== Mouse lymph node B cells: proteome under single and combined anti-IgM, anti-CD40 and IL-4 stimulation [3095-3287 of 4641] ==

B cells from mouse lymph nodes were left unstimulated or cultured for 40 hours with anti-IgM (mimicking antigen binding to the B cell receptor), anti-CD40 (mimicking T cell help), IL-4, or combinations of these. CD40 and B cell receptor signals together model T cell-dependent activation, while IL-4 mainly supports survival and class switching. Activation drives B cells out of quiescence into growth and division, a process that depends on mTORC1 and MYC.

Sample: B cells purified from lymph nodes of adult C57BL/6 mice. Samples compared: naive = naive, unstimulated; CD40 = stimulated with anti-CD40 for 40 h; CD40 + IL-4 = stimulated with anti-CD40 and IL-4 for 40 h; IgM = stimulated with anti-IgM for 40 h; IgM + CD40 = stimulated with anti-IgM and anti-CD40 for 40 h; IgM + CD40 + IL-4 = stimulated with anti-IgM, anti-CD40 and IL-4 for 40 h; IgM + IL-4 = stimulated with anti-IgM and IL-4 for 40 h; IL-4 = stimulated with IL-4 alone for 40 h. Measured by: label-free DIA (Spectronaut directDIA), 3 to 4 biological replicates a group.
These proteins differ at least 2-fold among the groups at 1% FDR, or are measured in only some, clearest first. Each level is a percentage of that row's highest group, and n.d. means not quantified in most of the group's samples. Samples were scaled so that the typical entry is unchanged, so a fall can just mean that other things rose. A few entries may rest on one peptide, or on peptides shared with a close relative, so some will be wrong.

Gene	Protein	naive	CD40	CD40 + IL-4	IgM	IgM + CD40	IgM + CD40 + IL-4	IgM + IL-4	IL-4
Rbbp4	Histone-binding protein RBBP4	49	69	69	100	94	80	73	63
Nle1	Notchless protein homolog 1	48	60	72	87	100	84	70	50
Cnst	Consortin	100	37	82	21	9	37	45	49
Tmem106b	Transmembrane protein 106B	44	73	100	28	23	36	57	91
Phf12	PHD finger protein 12	72	46	65	23	25	39	69	100
Inpp5k	Inositol polyphosphate 5-phosphatase K	76	92	46	100	56	36	35	58
Fah	Fumarylacetoacetase	100	70	68	25	27	42	35	54
Znf524	Zinc finger protein 524	100	69	12	n.d.	33	14	13	28
Adgre5	Adhesion G protein-coupled receptor E5	50	74	38	100	86	78	99	62
Aldoa	Fructose-bisphosphate aldolase A	37	44	70	61	87	100	93	48
Zdhhc5	Palmitoyltransferase ZDHHC5	21	36	64	34	35	43	70	100
Riok3	Serine/threonine-protein kinase RIO3	38	60	96	89	100	96	95	93
Cdc37	Hsp90 co-chaperone Cdc37	48	92	82	97	100	93	90	80
Tmem258	Dolichyl-diphosphooligosaccharide--protein glycosyltransferase subunit TMEM258	100	11	14	82	78	68	50	37
Rps27l	Small ribosomal subunit protein eS27-like	48	60	59	91	100	89	74	53
Rab31	Ras-related protein Rab-31	36	10	77	24	n.d.	48	100	96
Ercc4	DNA repair endonuclease XPF	100	65	43	42	42	42	37	48
Ccny	Cyclin-Y	82	100	58	38	35	41	53	74
Phgdh	D-3-phosphoglycerate dehydrogenase	46	65	73	88	92	100	83	49
Psmf1	Proteasome inhibitor PI31 subunit	35	69	100	72	86	91	97	77
Pou2f1	POU domain, class 2, transcription factor 1	100	78	43	72	67	44	51	51
Gtpbp6	Putative GTP-binding protein 6	20	28	31	37	59	86	100	45
Clasrp	CLK4-associating serine/arginine rich protein	42	35	100	33	41	69	56	26
Srgap2	SLIT-ROBO Rho GTPase-activating protein 2	22	74	95	70	70	100	90	49
Trim21	E3 ubiquitin-protein ligase TRIM21	100	80	50	55	72	58	51	35
Tfdp2	Transcription factor Dp-2	100	17	n.d.	n.d.	n.d.	n.d.	n.d.	n.d.
Slc25a32	Solute carrier family 25 member 32	54	39	81	68	92	99	100	56
Axin1	Axin-1	65	89	35	40	19	41	67	100
Nfatc2	Nuclear factor of activated T-cells, cytoplasmic 2	100	85	61	61	44	57	71	89
Rhbdf2	Inactive rhomboid protein 2	99	76	24	20	n.d.	n.d.	n.d.	100
Gpbp1l1	Vasculin-like protein 1	19	46	73	52	76	65	80	100
Angel2	Protein angel homolog 2	100	83	60	52	50	45	46	71
Lsm1	U6 snRNA-associated Sm-like protein LSm1	33	23	33	100	92	68	54	26
Prr14l	E9Q7Proline rich 14-like	30	19	77	34	40	38	100	52
Clec16a	Protein CLEC16A	52	74	84	27	19	47	52	100
Phc2	Polyhomeotic-like protein 2	45	67	59	100	80	73	77	78
Gapdh	Glyceraldehyde-3-phosphate dehydrogenase	90	64	64	82	100	96	80	41
Tmc8	Transmembrane channel-like protein 8	37	51	86	58	49	74	95	100
Rps6ka1	Ribosomal protein S6 kinase alpha-1	26	39	68	99	78	83	100	72
Crybg1	A0A0G2Crystallin beta-gamma domain containing 1	100	82	69	n.d.	19	30	n.d.	65
Pptc7	Protein phosphatase PTC7 homolog	100	77	65	55	48	51	56	100
Dnase2	Deoxyribonuclease-2-alpha	13	26	41	35	24	44	100	66
Cep164	Centrosomal protein of 164 kDa	100	43	n.d.	n.d.	n.d.	11	10	n.d.
Wdr44	WD repeat-containing protein 44	81	100	49	66	45	36	40	82
Ccdc59	Thyroid transcription factor 1-associated protein 26	42	18	100	56	67	56	74	58
Glrx	Glutaredoxin-1	100	71	53	36	38	39	37	60
Ttyh3	Protein tweety homolog 3	55	56	87	59	51	38	53	100
Usp42	Ubiquitin carboxyl-terminal hydrolase 42	n.d.	n.d.	63	21	n.d.	82	100	41
Plpp6	Polyisoprenoid diphosphate/phosphate phosphohydrolase PLPP6	100	46	64	27	26	32	57	91
Patz1	POZ (BTB) and AT hook-containing zinc finger 1	53	25	100	32	53	66	81	75
Rapgef6	Q5Rap guanine nucleotide exchange factor (GEF) 6	82	100	62	63	62	40	38	71
Rmdn1	Regulator of microtubule dynamics protein 1	100	68	45	42	41	44	43	47
Tma16	Translation machinery-associated protein 16	38	74	49	92	100	84	60	36
Marf1	Meiosis regulator and mRNA stability factor 1	26	24	100	70	57	60	96	76
Fbxl15	F-box/LRR-repeat protein 15	29	46	83	61	85	97	100	77
Bltp3a	B2UHRF1 (ICBP90) binding protein 1	n.d.	n.d.	n.d.	n.d.	n.d.	89	100	14
Wrap73	WD repeat-containing protein WRAP73	100	99	51	25	29	35	51	71
Urb2	E9Q7URB2 ribosome biogenesis 2 homolog (S. cerevisiae)	48	55	84	81	99	100	84	58
Mis18a	Protein Mis18-alpha	n.d.	n.d.	90	93	85	89	100	23
P2ry10	Putative P2Y purinoceptor 10	67	100	n.d.	19	n.d.	n.d.	n.d.	48
Tbl1xr1	F-box-like/WD repeat-containing protein TBL1XR1	89	100	66	79	69	48	52	93
Stag1	Cohesin subunit SA-1	100	89	58	63	56	51	48	71
Dgat1	Diacylglycerol O-acyltransferase 1	100	43	27	n.d.	n.d.	27	24	61
Aldh7a1	Alpha-aminoadipic semialdehyde dehydrogenase	38	48	54	64	92	100	100	42
Prkd3	Serine/threonine-protein kinase D3	52	32	48	43	41	76	100	55
Fgb	Fibrinogen beta chain	29	100	23	17	n.d.	9	n.d.	52
Htatip2	Protein HTATIP2	32	73	88	94	93	100	93	89
Nudt9	ADP-ribose pyrophosphatase, mitochondrial	36	68	53	100	91	74	68	49
Vars2	Valine--tRNA ligase, mitochondrial	100	52	40	42	36	36	33	51
Sec63	Translocation protein SEC63 homolog	49	57	84	88	93	100	89	63
Actr6	Actin-related protein 6	100	25	86	46	67	60	79	72
Rbp4	Retinol-binding protein 4	21	100	21	n.d.	11	n.d.	n.d.	n.d.
Slc25a20	Mitochondrial carnitine/acylcarnitine carrier protein	100	91	59	48	40	42	47	90
Tomm7	Mitochondrial import receptor subunit TOM7 homolog	n.d.	9	13	19	n.d.	90	100	18
Mbd3	Methyl-CpG-binding domain protein 3	33	50	92	86	87	86	100	76
Elmo2	Engulfment and cell motility protein 2	89	78	60	66	47	44	53	100
Usp30	Ubiquitin carboxyl-terminal hydrolase 30	60	55	86	39	39	45	68	100
Rufy2	RUN and FYVE domain-containing protein 2	100	45	9	12	n.d.	n.d.	n.d.	67
Hspa8	Heat shock cognate 71 kDa protein	49	62	78	92	100	93	83	61
Chd1	Chromodomain-helicase-DNA-binding protein 1	37	39	62	72	100	80	86	44
Mrpl58	Large ribosomal subunit protein mL62	42	82	90	100	98	100	95	76
Ankib1	Ankyrin repeat and IBR domain-containing protein 1	18	43	100	35	57	59	72	97
Mafg	Transcription factor MafG	27	43	85	19	50	70	85	100
Ciao2a	Cytosolic iron-sulfur assembly component 2A	38	51	76	100	83	81	86	70
Rpa3	Replication protein A 14 kDa subunit	39	45	48	88	100	97	95	29
Ythdf1	YTH domain-containing family protein 1	45	77	91	97	100	94	94	88
Mrpl14	Large ribosomal subunit protein uL14m	43	53	88	95	99	100	87	61
Nepro	Nucleolus and neural progenitor protein	47	41	87	72	96	96	100	66
Rpl38	Large ribosomal subunit protein eL38	50	72	52	95	100	76	51	47
Sec22a	Vesicle-trafficking protein SEC22a	15	8	100	79	66	72	67	68
Aplf	Aprataxin and PNK-like factor	80	44	98	41	23	65	100	65
Urgcp	Up-regulator of cell proliferation	30	26	77	72	100	78	95	38
Ttl	Tubulin--tyrosine ligase	n.d.	n.d.	12	100	n.d.	69	50	36
Surf4	Surfeit locus protein 4	100	56	70	40	36	51	60	84
Samd9l	Sterile alpha motif domain-containing protein 9-like	90	54	29	52	50	80	100	54
Itgal	Integrin alpha-L	50	96	67	100	76	62	69	80
Apeh	Acylamino-acid-releasing enzyme	100	77	49	59	52	52	51	72
Pom121	Nuclear envelope pore membrane protein POM 121	44	73	91	88	94	93	100	82
Spg21	Maspardin	50	73	74	58	53	61	61	100
Polk	DNA polymerase kappa	28	n.d.	72	14	29	42	92	100
Nup43	Nucleoporin Nup43	47	59	81	86	87	100	94	63
Mms22l	Protein MMS22-like	n.d.	53	79	100	98	93	93	36
Mis18bp1	Mis18-binding protein 1	n.d.	n.d.	82	54	75	82	100	31
Znf771	Zinc finger protein 771	64	38	82	41	38	64	100	96
Ift27	Intraflagellar transport protein 27 homolog	n.d.	99	20	100	93	42	25	13
Bin3	Bridging integrator 3	46	26	81	39	46	60	100	83
Dr1	Protein Dr1	100	75	42	46	41	48	54	53
Pphln1	Periphilin-1	43	25	92	31	57	76	100	72
Etv3	ETS translocation variant 3	49	34	59	25	37	47	55	100
Pals2	Protein PALS2	39	59	68	92	94	100	90	46
Mmaa	Methylmalonic aciduria type A homolog, mitochondrial	37	48	21	100	87	49	31	18
Mtfr2	Mitochondrial fission regulator 2	n.d.	n.d.	58	100	90	72	64	19
Dlgap4	Disks large-associated protein 4	85	100	50	54	55	69	60	92
Gde1	Glycerophosphodiester phosphodiesterase 1	27	48	100	50	63	77	100	84
Sac3d1	SAC3 domain-containing protein 1	24	47	92	80	100	100	87	47
Aprt	Adenine phosphoribosyltransferase	45	54	80	67	87	100	93	64
Cul2	Cullin-2	37	58	73	88	100	98	83	54
Sec24a	Protein transport protein Sec24A	83	36	86	75	82	95	100	88
Clybl	Citramalyl-CoA lyase, mitochondrial	52	28	38	20	40	72	40	100
Creld2	Protein disulfide isomerase Creld2	42	58	96	63	59	100	88	88
Scrn3	Secernin-3	100	33	13	19	14	12	15	60
Acads	Short-chain specific acyl-CoA dehydrogenase, mitochondrial	100	81	59	59	50	59	62	81
Cryzl1	Quinone oxidoreductase-like protein 1	34	27	21	23	19	20	20	100
Tanc2	Protein TANC2	n.d.	n.d.	100	n.d.	n.d.	23	60	10
Ptms	Parathymosin	82	77	35	100	58	36	33	22
Lsm11	U7 snRNA-associated Sm-like protein LSm11	n.d.	29	93	88	80	100	99	46
Bcl6	B-cell lymphoma 6 protein homolog	39	27	73	n.d.	n.d.	19	31	100
Nup214	Nuclear pore complex protein Nup214	48	78	90	87	96	100	96	62
Slc35e1	Solute carrier family 35 member E1	53	31	100	42	39	57	84	93
Tsr3	18S rRNA aminocarboxypropyltransferase	n.d.	n.d.	74	84	86	100	81	28
Acad11	Acyl-CoA dehydrogenase family member 11	37	49	100	51	40	45	56	62
Clta	Clathrin light chain A	84	41	64	76	54	69	69	100
Tor3a	Torsin-3A	100	62	80	46	47	51	64	81
Q8VCE4	Uncharacterized protein C9orf40 homolog	n.d.	28	90	64	94	100	96	55
Fam193a	Protein FAM193A	n.d.	32	87	100	97	94	99	78
Mpc2	Mitochondrial pyruvate carrier 2	13	38	26	100	44	29	29	24
Tbc1d22b	Q80TBC1 domain family, member 22B	37	37	93	32	38	75	100	95
Sppl2b	Signal peptide peptidase-like 2B	n.d.	n.d.	100	n.d.	n.d.	96	97	22
Ube2r2	Ubiquitin-conjugating enzyme E2 R2	40	83	89	89	85	96	100	97
Sigirr	Single Ig IL-1-related receptor	100	77	43	32	33	52	53	65
Pcbd2	Pterin-4-alpha-carbinolamine dehydratase 2	100	91	65	59	49	48	47	85
Yars1	Tyrosine--tRNA ligase, cytoplasmic	44	64	87	76	86	100	79	63
Emg1	Ribosomal RNA small subunit methyltransferase NEP1	67	68	62	85	100	90	65	47
Hint2	Adenosine 5'-monophosphoramidase HINT2	87	100	64	45	33	38	43	70
Gtf2a1	Transcription initiation factor IIA subunit 1	73	100	30	74	71	45	29	29
Rlf	A2A7Rearranged L-myc fusion sequence	24	19	83	42	57	81	100	37
Trpc4ap	Short transient receptor potential channel 4-associated protein	27	21	94	53	66	81	100	42
Pik3ap1	Phosphoinositide 3-kinase adapter protein 1	81	100	48	50	37	44	39	69
Dis3l2	DIS3-like exonuclease 2	47	93	84	100	95	97	90	86
Timm8b	Mitochondrial import inner membrane translocase subunit Tim8 B	n.d.	14	24	53	100	87	69	20
Hsd17b8	(3R)-3-hydroxyacyl-CoA dehydrogenase	100	82	59	55	47	54	60	83
Nfrkb	Nuclear factor related to kappa-B-binding protein	64	100	46	50	50	45	43	52
Hacd2	Very-long-chain (3R)-3-hydroxyacyl-CoA dehydratase 2	100	84	60	57	34	43	52	78
Mrpl41	Large ribosomal subunit protein mL41	46	69	92	83	100	92	95	75
Taf4	E9TATA-box binding protein associated factor 4	100	55	44	30	36	35	40	54
Cfp	Properdin	n.d.	42	100	13	38	n.d.	n.d.	n.d.
Tubb2b	Tubulin beta-2B chain	32	51	41	53	76	100	80	53
Itpr1	Inositol 1,4,5-trisphosphate-gated calcium channel ITPR1	100	63	51	43	54	43	39	61
Tagln3	Transgelin-3	69	61	49	100	84	73	73	43
Ccdc69	Coiled-coil domain-containing protein 69	37	90	48	100	76	50	51	81
Tnrc6c	Trinucleotide repeat-containing gene 6C protein	54	76	100	9	47	54	64	92
Gdi2	Rab GDP dissociation inhibitor beta	80	100	55	63	64	50	41	65
Mad2l2	Mitotic spindle assembly checkpoint protein MAD2B	n.d.	n.d.	34	82	100	87	52	n.d.
Brox	BRO1 domain-containing protein BROX	84	62	69	53	47	59	61	100
Pgap1	GPI inositol-deacylase	100	57	28	11	8	28	8	44
Dgkd	Diacylglycerol kinase delta	41	36	30	100	77	87	62	33
Baz2a	Bromodomain adjacent to zinc finger domain protein 2A	39	30	65	36	48	67	68	100
Net1	Neuroepithelial cell-transforming gene 1 protein	n.d.	n.d.	100	22	26	27	54	n.d.
E2f8	Transcription factor E2F8	n.d.	n.d.	66	35	100	61	82	18
Gimap9	GTPase IMAP family member 9	100	81	52	44	44	40	45	75
Isca1	Iron-sulfur cluster assembly 1 homolog, mitochondrial	42	76	71	97	100	84	71	57
Mysm1	Deubiquitinase MYSM1	63	33	100	23	33	53	70	92
Ltn1	E3 ubiquitin-protein ligase listerin	49	57	91	96	96	100	94	72
Tmprss13	Transmembrane protease serine 13	22	100	n.d.	51	60	35	n.d.	n.d.
Rbms2	RNA-binding motif, single-stranded-interacting protein 2	n.d.	n.d.	39	94	100	42	38	16
Dynll1	Dynein light chain 1, cytoplasmic	51	31	100	80	89	71	55	85
Bicral	BRD4-interacting chromatin-remodeling complex-associated protein-like	100	35	78	11	12	21	36	52
Prkce	Protein kinase C epsilon type	75	100	35	43	43	25	29	52
Elac2	Zinc phosphodiesterase ELAC protein 2	48	54	75	70	86	100	95	58
Desi1	Desumoylating isopeptidase 1	22	30	83	86	100	90	71	13
Ehbp1l1	EH domain-binding protein 1-like protein 1	54	51	88	40	38	67	73	100
Fam136a	Protein FAM136A	57	41	91	76	78	97	100	83
Ofd1	Centriole and centriolar satellite protein OFD1	100	90	45	73	54	27	39	62
Lsm2	U6 snRNA-associated Sm-like protein LSm2	100	83	48	69	74	61	53	60
Ythdf3	YTH domain-containing family protein 3	48	77	100	82	83	96	100	92
Nacc1	Nucleus accumbens-associated protein 1	43	84	76	100	92	92	92	77
Vps11	Vacuolar protein sorting-associated protein 11 homolog	100	74	59	50	46	53	55	79
Thg1l	Probable tRNA(His) guanylyltransferase	42	77	98	90	100	91	97	80
Anxa7	Annexin A7	100	83	47	83	65	72	72	73
Brpf1	Peregrin	100	92	62	53	39	47	46	93
Ngrn	Neugrin	20	47	63	88	97	100	79	36
Mrps23	Small ribosomal subunit protein mS23	51	66	54	94	100	76	57	39
Uqcr11	Cytochrome b-c1 complex subunit 10	99	100	36	45	52	40	37	28